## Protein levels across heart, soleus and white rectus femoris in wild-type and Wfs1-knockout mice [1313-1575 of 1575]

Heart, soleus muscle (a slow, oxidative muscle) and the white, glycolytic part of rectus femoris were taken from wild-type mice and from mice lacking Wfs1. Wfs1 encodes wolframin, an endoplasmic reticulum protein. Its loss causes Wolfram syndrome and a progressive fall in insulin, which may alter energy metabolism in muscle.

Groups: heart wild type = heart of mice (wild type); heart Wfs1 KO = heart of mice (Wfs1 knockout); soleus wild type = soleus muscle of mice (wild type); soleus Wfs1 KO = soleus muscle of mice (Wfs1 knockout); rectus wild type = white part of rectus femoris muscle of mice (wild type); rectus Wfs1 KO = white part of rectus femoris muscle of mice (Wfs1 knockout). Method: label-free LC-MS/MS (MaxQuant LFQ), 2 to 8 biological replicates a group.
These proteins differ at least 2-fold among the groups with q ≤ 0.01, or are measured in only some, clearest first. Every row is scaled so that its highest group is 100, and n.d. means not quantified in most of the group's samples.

| gene name | protein | heart wild type | heart Wfs1 KO | soleus wild type | soleus Wfs1 KO | rectus wild type | rectus Wfs1 KO |
| --- | --- | --- | --- | --- | --- | --- | --- |
| Hspd1 | 60 kDa heat shock protein, mitochondrial | 100 | 84 | 55 | 42 | 41 | 48 |
| Mrpl4 | Large ribosomal subunit protein uL4m | 100 | 84 | 60 | 50 | 34 | 50 |
| Paics | Bifunctional phosphoribosylaminoimidazole carboxylase/phosphoribosylaminoimidazole succinocarboxamide synthetase | 46 | 48 | 48 | 59 | 100 | 87 |
| Yars1 | Tyrosine--tRNA ligase, cytoplasmic | 44 | 40 | 42 | 78 | 100 | 79 |
| Dcun1d1 | DCN1-like protein 1 | 65 | 56 | 29 | 82 | 100 | 66 |
| Bckdhb | 2-oxoisovalerate dehydrogenase subunit beta, mitochondrial | 84 | 100 | 62 | 52 | 35 | 56 |
| Pgam1 | Phosphoglycerate mutase 1 | 98 | 100 | 57 | 54 | 44 | 58 |
| Aldh3a2 | Aldehyde dehydrogenase family 3 member A2 | 100 | 80 | n.d. | 50 | 30 | n.d. |
| Vmp1 | Vacuole membrane protein 1 | n.d. | n.d. | 31 | 23 | 100 | 81 |
| Cnpy3 | Protein canopy homolog 3 | n.d. | n.d. | 25 | 68 | 55 | 100 |
| Hibadh | 3-hydroxyisobutyrate dehydrogenase, mitochondrial | 72 | 100 | 98 | 86 | 39 | 79 |
| Hrc | Histidine rich calcium binding protein | 63 | 55 | 41 | 27 | 100 | 39 |
| Dnajc8 | DnaJ homolog subfamily C member 8 | 33 | 25 | 77 | 100 | n.d. | 65 |
| Rab21 | Ras-related protein Rab-21 | 95 | 100 | 65 | 52 | 41 | 47 |
| Hpx | Hemopexin | 46 | 36 | 72 | 58 | 100 | 62 |
| Fnta | Protein farnesyltransferase/geranylgeranyltransferase type-1 subunit alpha | 41 | 38 | 100 | 87 | 90 | 63 |
| Cdc42bpb | Serine/threonine-protein kinase MRCK beta | n.d. | n.d. | n.d. | n.d. | 100 | 27 |
| Aimp2 | Aminoacyl tRNA synthase complex-interacting multifunctional protein 2 | 41 | 35 | 52 | 48 | 100 | 42 |
| Acadsb | Short/branched chain specific acyl-CoA dehydrogenase, mitochondrial | 81 | 100 | 46 | 48 | 38 | 62 |
| Bpnt1 | 3'(2'),5'-bisphosphate nucleotidase 1 | 50 | 45 | 61 | 51 | 100 | 52 |
| Mrps16 | Small ribosomal subunit protein bS16m | 86 | 100 | 44 | 32 | 24 | 43 |
| Got1 | Aspartate aminotransferase, cytoplasmic | 51 | 63 | 100 | 91 | 40 | 61 |
| Dhodh | Dihydroorotate dehydrogenase (quinone), mitochondrial | 79 | 100 | 40 | 35 | n.d. | 55 |
| Gc | Vitamin D-binding protein | 100 | 83 | 38 | 57 | 36 | 43 |
| Mrpl27 | Large ribosomal subunit protein bL27m | 68 | 100 | 66 | 54 | 35 | 33 |
| Jagn1 | Protein jagunal homolog 1 | 36 | n.d. | n.d. | n.d. | 100 | 56 |
| Cltc | Clathrin heavy chain 1 | 95 | 100 | 69 | 44 | 68 | 54 |
| Rac1/Rac3 | Ras-related C3 botulinum toxin substrate 1 | 55 | 48 | 81 | 100 | 93 | 89 |
| Ddt | D-dopachrome decarboxylase | 49 | 54 | 86 | 100 | 38 | 59 |
| Blvra | Biliverdin reductase A | 47 | 46 | 76 | 75 | 100 | 75 |
| Eef1b | Elongation factor 1-beta | 44 | 40 | 56 | 98 | 68 | 100 |
| Cdc42 | Cell division control protein 42 homolog | 45 | 44 | 63 | 79 | 78 | 100 |
| Emc1 | ER membrane protein complex subunit 1 | 79 | 100 | n.d. | 29 | 48 | 59 |
| Synpo2l | Synaptopodin 2-like protein | 64 | 55 | 26 | 52 | 100 | 71 |
| Dlg1 | Disks large homolog 1 | 28 | 32 | 34 | 53 | 79 | 100 |
| Bcap31 | B-cell receptor-associated protein 31 | 73 | 51 | 47 | 27 | 100 | 90 |
| Psmb5 | Proteasome subunit beta type-5 | 49 | 53 | 77 | 83 | 100 | 72 |
| Efhd2 | EF-hand domain-containing protein D2 | 73 | 68 | 36 | 73 | 39 | 100 |
| Psmc5 | 26S proteasome regulatory subunit 8 | 50 | 49 | 80 | 72 | 100 | 65 |
| Uqcc2 | Ubiquinol-cytochrome c reductase complex assembly factor 2 | 100 | 61 | n.d. | n.d. | 26 | 48 |
| Ostf1 | Osteoclast-stimulating factor 1 | 57 | 25 | 70 | 90 | 100 | 79 |
| Anxa2 | Annexin A2 | 64 | 68 | 95 | 34 | 100 | 45 |
| Iqgap1 | Ras GTPase-activating-like protein IQGAP1 | 100 | 87 | 46 | 59 | 29 | 81 |
| Mapkapk3 | MAP kinase-activated protein kinase 3 | n.d. | n.d. | 34 | 25 | 100 | 62 |
| Farsa | Phenylalanine--tRNA ligase alpha subunit | 91 | 100 | 38 | 31 | 58 | 63 |
| Csrp3 | Cysteine and glycine-rich protein 3 | 100 | 99 | 27 | 33 | n.d. | n.d. |
| Mrpl48 | Large ribosomal subunit protein mL48 | 78 | 81 | 78 | 100 | 28 | 58 |
| Cd47 | Leukocyte surface antigen CD47 | 67 | 100 | 41 | 31 | 33 | 43 |
| Gclm | Glutamate--cysteine ligase regulatory subunit | 51 | 37 | 59 | 26 | 100 | 47 |
| Sod3 | Extracellular superoxide dismutase [Cu-Zn] | 34 | 27 | 61 | 75 | 93 | 100 |
| Glod4 | Glyoxalase domain-containing protein 4 | 46 | 46 | 59 | 73 | 100 | 72 |
| Eef1d | Elongation factor 1-delta | 54 | 49 | 86 | 94 | 100 | 94 |
| Sephs2 | Selenide, water dikinase 2 | 25 | 42 | 48 | 73 | 100 | 76 |
| Fabp4 | Fatty acid-binding protein, adipocyte | 40 | 52 | 52 | 58 | 33 | 100 |
| Vapa | Vesicle-associated membrane protein-associated protein A | 50 | 61 | 33 | 55 | 100 | 83 |
| Dmd | Dystrophin | 91 | 100 | 32 | 54 | 94 | 94 |
| Grhpr | Glyoxylate reductase/hydroxypyruvate reductase | 48 | 54 | 54 | 56 | 100 | 62 |
| Pycard | Apoptosis-associated speck-like protein containing a CARD | 100 | 83 | 29 | 46 | n.d. | 46 |
| Trabd | TraB domain-containing protein | 61 | 100 | n.d. | 26 | n.d. | 36 |
| Coq7 | NADPH-dependent 3-demethoxyubiquinone 3-hydroxylase, mitochondrial | 89 | 82 | 100 | 64 | 42 | 43 |
| Rexo2 | Oligoribonuclease, mitochondrial | 34 | 47 | 59 | 100 | 92 | 79 |
| Mrrf | Ribosome-recycling factor, mitochondrial | 100 | 92 | 49 | 44 | 41 | 69 |
| Acaa1a/Acaa1b | 3-ketoacyl-CoA thiolase A, peroxisomal | 85 | 93 | 93 | 100 | 45 | 97 |
| Fntb | Protein farnesyltransferase subunit beta | 26 | 36 | 63 | 100 | 77 | 54 |
| Gm20425 |  | 56 | 45 | 85 | 87 | 100 | 69 |
| Gmppb | Mannose-1-phosphate guanylyltransferase catalytic subunit beta | 38 | 35 | 57 | 100 | 49 | 68 |
| Dhrs1 | Dehydrogenase/reductase SDR family member 1 | 100 | 79 | 53 | 35 | 55 | 76 |
| Mrpl16 | Large ribosomal subunit protein uL16m | 87 | 100 | 50 | 30 | n.d. | 26 |
| Nt5c1a | Cytosolic 5'-nucleotidase 1A | 54 | 59 | n.d. | n.d. | 100 | 32 |
| Uchl5 | Ubiquitin carboxyl-terminal hydrolase isozyme L5 | 43 | 59 | 87 | 100 | 100 | 80 |
| Mapt | Microtubule-associated protein tau | 48 | 29 | 84 | 100 | 72 | 53 |
| Etf1 | Eukaryotic peptide chain release factor subunit 1 | 69 | 100 | n.d. | 32 | n.d. | n.d. |
| Sacm1l | Phosphatidylinositol-3-phosphatase SAC1 | 43 | 52 | 59 | 49 | 100 | 97 |
| Ubqln4 | Ubiquilin-4 | 27 | 50 | 100 | 57 | 72 | 57 |
| Ppm1a | Protein phosphatase 1A | 44 | 44 | 80 | 100 | 84 | 71 |
| Flot2 | Flotillin-2 | 82 | 100 | 41 | 47 | 29 | 53 |
| Arl3 | ADP-ribosylation factor-like protein 3 | n.d. | 32 | 37 | 77 | 94 | 100 |
| Tcap | Telethonin | 39 | 40 | 98 | 100 | 46 | 49 |
| Xpo1 | Exportin-1 | 80 | 69 | 78 | 26 | 100 | 37 |
| Lhpp | Phospholysine phosphohistidine inorganic pyrophosphate phosphatase | 33 | 35 | 29 | 54 | 100 | 57 |
| Adrm1 | Proteasomal ubiquitin receptor ADRM1 | 50 | 40 | 100 | 61 | 91 | 68 |
| Aup1 | Lipid droplet-regulating VLDL assembly factor AUP1 | n.d. | n.d. | 39 | n.d. | 100 | 51 |
| Ogdh | 2-oxoglutarate dehydrogenase complex component E1 | 100 | 87 | 64 | 46 | 37 | 52 |
| Fahd1 | Oxaloacetate tautomerase FAHD1, mitochondrial | 100 | 74 | 35 | 61 | 56 | 84 |
| Ddx19a | ATP-dependent RNA helicase DDX19A | 70 | 57 | 58 | 38 | 100 | 60 |
| Trim72 | Tripartite motif-containing protein 72 | 44 | 46 | 75 | 71 | 100 | 65 |
| Skp1 | S-phase kinase-associated protein 1 | 58 | 42 | 63 | 100 | 99 | 89 |
| Cradd | Death domain-containing protein CRADD | n.d. | n.d. | 68 | 80 | 100 | 31 |
| Slc27a1 | Long-chain fatty acid transport protein 1 | 87 | 92 | 67 | 49 | 40 | 100 |
| Rwdd1 | RWD domain-containing protein 1 | 29 | 29 | 44 | 100 | 89 | 75 |
| Ptgr2 | Prostaglandin reductase 2 | 89 | 98 | 100 | 75 | 62 | 42 |
| Prdx5 | Peroxiredoxin-5, mitochondrial | 100 | 95 | 61 | 50 | 43 | 58 |
| Ctnnd1 | Catenin delta-1 | 100 | 90 | n.d. | 30 | n.d. | n.d. |
| Acp6 | Lysophosphatidic acid phosphatase type 6 | 100 | 84 | 51 | 64 | 44 | 76 |
| Scfd1 | Sec1 family domain-containing protein 1 | 43 | 33 | 50 | 90 | 49 | 100 |
| Idh1 | Isocitrate dehydrogenase [NADP] cytoplasmic | 52 | 50 | 35 | 84 | 46 | 100 |
| Aldh9a1 | 4-trimethylaminobutyraldehyde dehydrogenase | 37 | 31 | 46 | 73 | 32 | 100 |
| Mrpl38 | Large ribosomal subunit protein mL38 | 88 | 100 | 37 | 47 | n.d. | n.d. |
| Gga1 | ADP-ribosylation factor-binding protein GGA1 | 34 | 52 | 86 | 92 | 100 | 81 |
| Ndrg1 | Protein NDRG1 | 36 | 46 | 83 | 100 | 32 | 87 |
| Mrps35 | Small ribosomal subunit protein mS35 | 89 | 100 | 32 | 33 | 59 | n.d. |
| Thnsl2 | Threonine synthase-like 2 | n.d. | n.d. | 39 | 63 | 100 | 43 |
| Rdh14 | Retinol dehydrogenase 14 | 81 | 65 | 100 | 33 | 33 | 53 |
| Ccdc91 | Coiled-coil domain-containing protein 91 | n.d. | n.d. | 38 | 40 | 100 | 73 |
| Hlcs | Biotin--protein ligase | 36 | n.d. | 100 | 99 | 78 | 84 |
| Acot1 | Acyl-coenzyme A thioesterase 1 | 100 | 90 | 83 | 76 | n.d. | 43 |
| St13 | Hsc70-interacting protein | 46 | 42 | 100 | 79 | 65 | 62 |
| Bles03 | UPF0696 protein C11orf68 homolog | 31 | 31 | 44 | 100 | 94 | 62 |
| Ufd1 | Ubiquitin recognition factor in ER-associated degradation protein 1 | 48 | 47 | 87 | 100 | 84 | 86 |
| Pa2g4 | Proliferation-associated protein 2G4 | 100 | 82 | n.d. | n.d. | 31 | 52 |
| Jsrp1 | Junctional sarcoplasmic reticulum protein 1 | n.d. | n.d. | 39 | 68 | 100 | 61 |
| Ppp5c | Serine/threonine-protein phosphatase 5 | 51 | 49 | 83 | 85 | 100 | 67 |
| Podxl | Podocalyxin | 86 | 100 | 93 | 63 | n.d. | 39 |
| Pdha1 | Pyruvate dehydrogenase E1 component subunit alpha, somatic form, mitochondrial | 100 | 84 | 71 | 62 | 40 | 69 |
| Pgrmc2 | Membrane-associated progesterone receptor component 2 | 55 | 46 | 38 | 48 | 100 | 72 |
| Lrrc47 | Leucine-rich repeat-containing protein 47 | 34 | 39 | 97 | 100 | 31 | 57 |
| Sh3bgrl3 | SH3 domain-binding glutamic acid-rich-like protein 3 | 62 | 33 | 37 | 59 | 36 | 100 |
| Timm21 | Mitochondrial import inner membrane translocase subunit Tim21 | 84 | 100 | 31 | n.d. | n.d. | n.d. |
| Smim13 | Small integral membrane protein 13 | n.d. | n.d. | 35 | 42 | 100 | 81 |
| Sumf2 | Inactive C-alpha-formylglycine-generating enzyme 2 | n.d. | n.d. | n.d. | 33 | 100 | 48 |
| Dlat | Dihydrolipoyllysine-residue acetyltransferase component of pyruvate dehydrogenase complex, mitochondrial | 100 | 95 | 83 | 56 | 41 | 64 |
| Napa | Alpha-soluble NSF attachment protein | 79 | 85 | 47 | 40 | 100 | 78 |
| Mecr | Enoyl-[acyl-carrier-protein] reductase, mitochondrial | 61 | 55 | 67 | 100 | 49 | 84 |
| Lypla1 | Acyl-protein thioesterase 1 | 63 | 49 | 81 | 94 | 100 | 77 |
| Creg1 | Protein CREG1 | 44 | 56 | 54 | 63 | 100 | 65 |
| Tpmt | Thiopurine S-methyltransferase | 40 | 42 | 92 | 69 | 100 | 80 |
| Rbm38/Rbm24 | RNA-binding protein 38 | 86 | 100 | 79 | 85 | 43 | 42 |
| Fsip2 | Fibrous sheath-interacting protein 2 | n.d. | n.d. | 40 | 34 | 100 | 95 |
| Sarnp | SAP domain-containing ribonucleoprotein | 32 | 34 | 40 | 100 | 50 | 68 |
| Lsm12 | Protein LSM12 | 55 | 38 | 55 | 100 | 66 | 90 |
| Otub1 | Ubiquitin thioesterase OTUB1 | 46 | 51 | 82 | 79 | 100 | 66 |
| Cul3 | Cullin-3 | 40 | 41 | 71 | 40 | 100 | 32 |
| Pcyt2 | Ethanolamine-phosphate cytidylyltransferase | 45 | 42 | 100 | 92 | 93 | 76 |
| Cpox | Oxygen-dependent coproporphyrinogen-III oxidase, mitochondrial | 38 | 63 | 41 | 100 | 39 | 67 |
| Coq9 | Ubiquinone biosynthesis protein COQ9, mitochondrial | 100 | 79 | 78 | 56 | 41 | 60 |
| Clybl | Citramalyl-CoA lyase, mitochondrial | 93 | 85 | 59 | 72 | 46 | 100 |
| Ssb | Lupus La protein homolog | 45 | 40 | 62 | 100 | 33 | 77 |
| Aco2 | Aconitate hydratase, mitochondrial | 100 | 96 | 90 | 81 | 45 | 78 |
| Uso1 | General vesicular transport factor p115 | 56 | 57 | 67 | 46 | 100 | 96 |
| Ctsz | Cathepsin Z | 41 | 65 | 68 | 95 | 82 | 100 |
| Kng1 | Kininogen-1 | 47 | 47 | 70 | 83 | 100 | 79 |
| Hspbp1 | Hsp70-binding protein 1 | 48 | 52 | 73 | 60 | 100 | 70 |
| Coa6 | Cytochrome c oxidase assembly factor 6 homolog | 100 | 95 | n.d. | n.d. | n.d. | 40 |
| Arfgap2 | ADP-ribosylation factor GTPase-activating protein 2 | 75 | 37 | 43 | 100 | 92 | 97 |
| Mmab | Corrinoid adenosyltransferase MMAB | 86 | 88 | 42 | 81 | 57 | 100 |
| Vps25 | Vacuolar protein-sorting-associated protein 25 | 37 | 49 | 100 | 38 | 73 | 79 |
| Urod | Uroporphyrinogen decarboxylase | 36 | 39 | 63 | 100 | 72 | 66 |
| Gfm1 | Elongation factor G, mitochondrial | 100 | 78 | 59 | 53 | 40 | 61 |
| Nme2 | Nucleoside diphosphate kinase B | 49 | 60 | 93 | 100 | 90 | 88 |
| Eml2 | Echinoderm microtubule-associated protein-like 2 | 49 | 50 | 70 | 100 | 93 | 66 |
| Mrpl44 | Large ribosomal subunit protein mL44 | 100 | 94 | n.d. | 43 | n.d. | n.d. |
| Entpd1 | Ectonucleoside triphosphate diphosphohydrolase 1 | 61 | 86 | 81 | 96 | 36 | 100 |
| Arhgdib | Rho GDP-dissociation inhibitor 2 | 40 | 40 | 76 | 100 | 45 | 83 |
| Ube2r2 | Ubiquitin-conjugating enzyme E2 R2 | n.d. | n.d. | 49 | 40 | 100 | 50 |
| Iscu | Iron-sulfur cluster assembly enzyme ISCU | 98 | 100 | 47 | 38 | 35 | 37 |
| Rtn3 | Reticulon-3 | 74 | 100 | 48 | 59 | 41 | 46 |
| Ap2s1 | AP-2 complex subunit sigma | 99 | 100 | 48 | 49 | 48 | 60 |
| Adhfe1 | Hydroxyacid-oxoacid transhydrogenase, mitochondrial | 52 | 92 | 48 | 40 | 42 | 100 |
| Tmx2 | Thioredoxin-related transmembrane protein 2 | 100 | 88 | n.d. | n.d. | 40 | 41 |
| S100a10 | Protein S100-A10 | 69 | 56 | 89 | 49 | 100 | 39 |
| Selenof | Selenoprotein F | 35 | 36 | 39 | 49 | 100 | 72 |
| Mrpl3 | Large ribosomal subunit protein uL3m | 98 | 100 | 52 | 53 | n.d. | 45 |
| Csnk2a1 | Casein kinase II subunit alpha | 100 | 81 | 42 | 40 | 53 | 42 |
| Dysf | Dysferlin | 54 | 45 | 81 | 61 | 100 | 89 |
| Eif4g1 | Eukaryotic translation initiation factor 4 gamma 1 | 48 | 54 | 52 | 49 | 100 | 68 |
| Prkar1a | cAMP-dependent protein kinase type I-alpha regulatory subunit | 100 | 95 | 58 | 52 | 69 | 49 |
| Chchd6 | MICOS complex subunit Mic25 | 100 | 41 | n.d. | n.d. | n.d. | n.d. |
| Rab4a | Ras-related protein Rab-4A | 66 | 100 | 51 | 57 | 51 | 35 |
| Huwe1 | E3 ubiquitin-protein ligase HUWE1 | 52 | 41 | 95 | 65 | 100 | 71 |
| Gss | Glutathione synthetase | 35 | 43 | 83 | 100 | 52 | 54 |
| Pcca | Propionyl-CoA carboxylase alpha chain, mitochondrial | 93 | 100 | 57 | 55 | 45 | 63 |
| Nherf2 | Na(+)/H(+) exchange regulatory cofactor NHE-RF2 | 98 | 100 | 40 | 60 | 63 | 64 |
| Mrpl14 | Large ribosomal subunit protein uL14m | 100 | 91 | 58 | 83 | 37 | 56 |
| Apmap | Adipocyte plasma membrane-associated protein | 46 | 59 | 46 | 42 | 72 | 100 |
| Mapk1 | Mitogen-activated protein kinase 1 | 47 | 53 | 61 | 74 | 100 | 91 |
| Pithd1 | PITH domain-containing protein 1 | 36 | 50 | 67 | 63 | 100 | 74 |
| Dynll2 | Dynein light chain 2, cytoplasmic | 66 | 82 | 48 | 54 | 100 | 53 |
| Wfs1 | Wolframin | 46 | 70 | 100 | n.d. | 46 | n.d. |
| Mettl26 | Methyltransferase-like 26 | n.d. | n.d. | 54 | 36 | 100 | 70 |
| Isoc2a | Isochorismatase domain-containing protein 2A | 70 | 69 | 100 | 100 | 39 | 70 |
| Gbp6 |  | 54 | 69 | 83 | 100 | 39 | 73 |
| Ubxn4 | UBX domain-containing protein 4 | 54 | 54 | 45 | 39 | 100 | 82 |
| Ca2 | Carbonic anhydrase 2 | 84 | 90 | 100 | 92 | 48 | 82 |
| Pgm2l1 | Glucose 1,6-bisphosphate synthase | n.d. | n.d. | 37 | 39 | 100 | 64 |
| Txndc12 | Thioredoxin domain-containing protein 12 | 54 | 57 | 47 | 42 | 100 | 69 |
| Pctp | Phosphatidylcholine transfer protein | n.d. | n.d. | n.d. | n.d. | 100 | 37 |
| Bzw2 | eIF5-mimic protein 1 | 51 | 52 | 95 | 100 | 70 | 45 |
| Rmdn1 | Regulator of microtubule dynamics protein 1 | 95 | 100 | 83 | 59 | 49 | 88 |
| Mbnl1/Mbnl2 | Muscleblind-like protein 1 | 41 | 45 | 59 | 78 | 100 | 65 |
| Samhd1 | Deoxynucleoside triphosphate triphosphohydrolase SAMHD1 | 41 | 40 | 69 | 74 | 81 | 100 |
| Farsb | Phenylalanine--tRNA ligase beta subunit | 87 | 100 | 38 | 57 | 89 | 78 |
| Mrpl53 | Large ribosomal subunit protein mL53 | 70 | 100 | 60 | 39 | n.d. | n.d. |
| Pdhx | Pyruvate dehydrogenase protein X component, mitochondrial | 100 | 91 | 83 | 58 | 43 | 66 |
| Hnrnpa1 | Heterogeneous nuclear ribonucleoprotein A1 | 72 | 73 | 71 | 100 | 48 | 78 |
| Cast | Calpastatin | 77 | 56 | 100 | 92 | 44 | 47 |
| Trappc3 | Trafficking protein particle complex subunit 3 | 45 | 54 | 68 | 100 | 65 | 85 |
| F12 | Coagulation factor XII | 49 | 38 | 100 | 75 | 80 | 67 |
| Htra2 | Serine protease HTRA2, mitochondrial | 95 | 100 | 66 | 49 | n.d. | 56 |
| Nae1 | NEDD8-activating enzyme E1 regulatory subunit | 49 | 58 | 98 | 100 | 77 | 68 |
| Tagln | Transgelin | 40 | 39 | 99 | 100 | 54 | 79 |
| Cpn2 | Carboxypeptidase N subunit 2 | 100 | 66 | 76 | 76 | 81 | 42 |
| Mrpl47 | Large ribosomal subunit protein uL29m | 97 | 100 | 56 | 51 | n.d. | 43 |
| Pnpo | Pyridoxine-5'-phosphate oxidase | 56 | 52 | 40 | 98 | 94 | 100 |
| Tiprl | TIP41-like protein | 45 | 47 | 100 | 98 | 75 | 52 |
| Psme4 | Proteasome activator complex subunit 4 | 45 | 42 | 63 | n.d. | 100 | 50 |
| Pdp1 | [Pyruvate dehydrogenase [acetyl-transferring]]-phosphatase 1, mitochondrial | 54 | 47 | 84 | 71 | 76 | 100 |
| Csde1 | Cold shock domain-containing protein E1 | 46 | 50 | 63 | 68 | 100 | 80 |
| Eif4h | Eukaryotic translation initiation factor 4H | 55 | 45 | 68 | 100 | 72 | 83 |
| Ccdc127 | Coiled-coil domain-containing protein 127 | 87 | 100 | 41 | 41 | n.d. | n.d. |
| Dag1 | Dystroglycan 1 | 85 | 100 | 41 | 56 | 69 | 48 |
| Pdcd6ip | Programmed cell death 6-interacting protein | 52 | 51 | 81 | 50 | 100 | 61 |
| Nek7 | Serine/threonine-protein kinase Nek7 | 46 | 44 | 67 | 43 | 100 | 57 |
| Gm20441 | glutathione transferase | 45 | 53 | 86 | 68 | 40 | 100 |
| Gpx4 | Phospholipid hydroperoxide glutathione peroxidase GPX4 | 88 | 100 | 59 | 47 | 69 | 51 |
| Pank4 | 4'-phosphopantetheine phosphatase | 70 | 70 | 100 | 52 | 84 | 44 |
| C1qbp | Complement component 1 Q subcomponent-binding protein, mitochondrial | 100 | 97 | 72 | 58 | 48 | 67 |
| Tmed10 | Transmembrane emp24 domain-containing protein 10 | 99 | 100 | 57 | 70 | 47 | 93 |
| Qrsl1 | Glutamyl-tRNA(Gln) amidotransferase subunit A, mitochondrial | 100 | 88 | 88 | 76 | 42 | 59 |
| Ube2d2 | Ubiquitin-conjugating enzyme E2 D2 | 41 | 44 | 77 | 48 | 100 | 52 |
| Sord | Sorbitol dehydrogenase | 100 | 91 | 52 | 46 | 39 | 54 |
| Fabp5 | Fatty acid-binding protein 5 | 74 | 74 | 51 | 56 | 42 | 100 |
| Pafah1b2 | Platelet-activating factor acetylhydrolase IB subunit alpha2 | 49 | 45 | 71 | 100 | 52 | 56 |
| Prorsd1 | Prolyl-tRNA synthetase associated domain-containing protein 1 | 70 | 63 | 71 | 61 | 100 | 43 |
| Itgb1 | Integrin beta-1 | 77 | 100 | 46 | 76 | 40 | 46 |
| Atp5f1e | ATP synthase F(1) complex subunit epsilon, mitochondrial | 98 | 69 | 92 | 95 | 44 | 100 |
| Cyb5b | Cytochrome b5 type B | 90 | 100 | 92 | 41 | n.d. | 46 |
| Azgp1 | Zinc-alpha-2-glycoprotein | 68 | 41 | 67 | 47 | 100 | 63 |
| Igha | Ig alpha chain C region | 53 | 81 | 46 | 70 | 41 | 100 |
| Strn3 | Striatin-3 | 44 | 44 | 66 | 71 | 100 | 94 |
| Psme2 | Proteasome activator complex subunit 2 | 80 | 100 | 92 | 68 | 47 | 75 |
| Pxn | Paxillin | 55 | 72 | 100 | 60 | 71 | 44 |
| Pla2g4e | Cytosolic phospholipase A2 epsilon | n.d. | n.d. | n.d. | 41 | 100 | 43 |
| Asns | Asparagine synthetase [glutamine-hydrolyzing] | n.d. | n.d. | n.d. | 100 | n.d. | 46 |
| Pdxk | Pyridoxal kinase | 47 | 54 | 100 | 82 | 74 | 79 |
| Mrpl23 | Large ribosomal subunit protein uL23m | 80 | 100 | n.d. | 47 | n.d. | n.d. |
| Nhlrc2 | NHL repeat-containing protein 2 | 45 | 46 | 97 | 100 | 41 | 41 |
| Apobec2 | C->U-editing enzyme APOBEC-2 | 81 | 97 | 89 | 100 | 49 | 42 |
| Anp32a | Acidic leucine-rich nuclear phosphoprotein 32 family member A | 98 | 98 | 42 | 61 | 64 | 100 |
| Nt5c | 5'(3')-deoxyribonucleotidase, cytosolic type | n.d. | n.d. | 48 | 92 | 62 | 100 |
| Celf2 | CUGBP Elav-like family member 2 | 47 | 59 | 52 | 56 | 70 | 100 |
| Nub1 | NEDD8 ultimate buster 1 | 49 | 45 | 84 | 100 | 80 | 68 |
| Dld | Dihydrolipoyl dehydrogenase, mitochondrial | 100 | 88 | 59 | 53 | 47 | 62 |
| Ipo7 | Importin-7 | 46 | 46 | 75 | 57 | 100 | 47 |
| Hikeshi | Protein Hikeshi | n.d. | n.d. | 69 | 47 | 100 | 59 |
| Gpx1 | Glutathione peroxidase 1 | 49 | 61 | 43 | 84 | 63 | 100 |
| Sec13 | Protein SEC13 homolog | 48 | 47 | 78 | 100 | 57 | 79 |
| Gstm1 | Glutathione S-transferase Mu 1 | 49 | 62 | 81 | 100 | 91 | 73 |
| Syncrip | Heterogeneous nuclear ribonucleoprotein Q | 53 | 49 | 81 | 87 | 100 | 90 |
| Nsf | Vesicle-fusing ATPase | 70 | 70 | 65 | 50 | 100 | 78 |
| Uba3 | NEDD8-activating enzyme E1 catalytic subunit | 51 | 44 | 98 | 100 | 75 | 63 |
| Hrg | Histidine-rich glycoprotein | 67 | 48 | 76 | 73 | 100 | 74 |
| Hnrnpa3 | Heterogeneous nuclear ribonucleoprotein A3 | 57 | 55 | 66 | 100 | 50 | 70 |
| Psme3 | Proteasome activator complex subunit 3 | 46 | 45 | 94 | 50 | 100 | 57 |
| Lman2 | Vesicular integral-membrane protein VIP36 | 78 | 99 | 46 | 66 | 69 | 100 |
| Dlst | Dihydrolipoyllysine-residue succinyltransferase component of 2-oxoglutarate dehydrogenase complex, mitochondrial | 100 | 95 | 79 | 60 | 50 | 76 |
| Mipep | Mitochondrial intermediate peptidase | 100 | 90 | 54 | 52 | 47 | 79 |
| Mapkapk2 | MAP kinase-activated protein kinase 2 | 50 | 64 | 100 | 81 | 81 | 61 |
| Arcn1 | Coatomer subunit delta | 75 | 57 | 48 | 97 | 66 | 100 |
| Rabggtb | Geranylgeranyl transferase type-2 subunit beta | 47 | 50 | 61 | 91 | 100 | 77 |
| Echdc1 | Ethylmalonyl-CoA decarboxylase | 69 | 47 | 50 | 52 | 55 | 100 |
| Arih2 | E3 ubiquitin-protein ligase ARIH2 | n.d. | n.d. | n.d. | n.d. | 100 | 50 |
| Rras2 | Ras-related protein R-Ras2 | 64 | 100 | 76 | 92 | 90 | 49 |
| Afm | Afamin | 56 | 49 | 85 | 100 | 89 | 80 |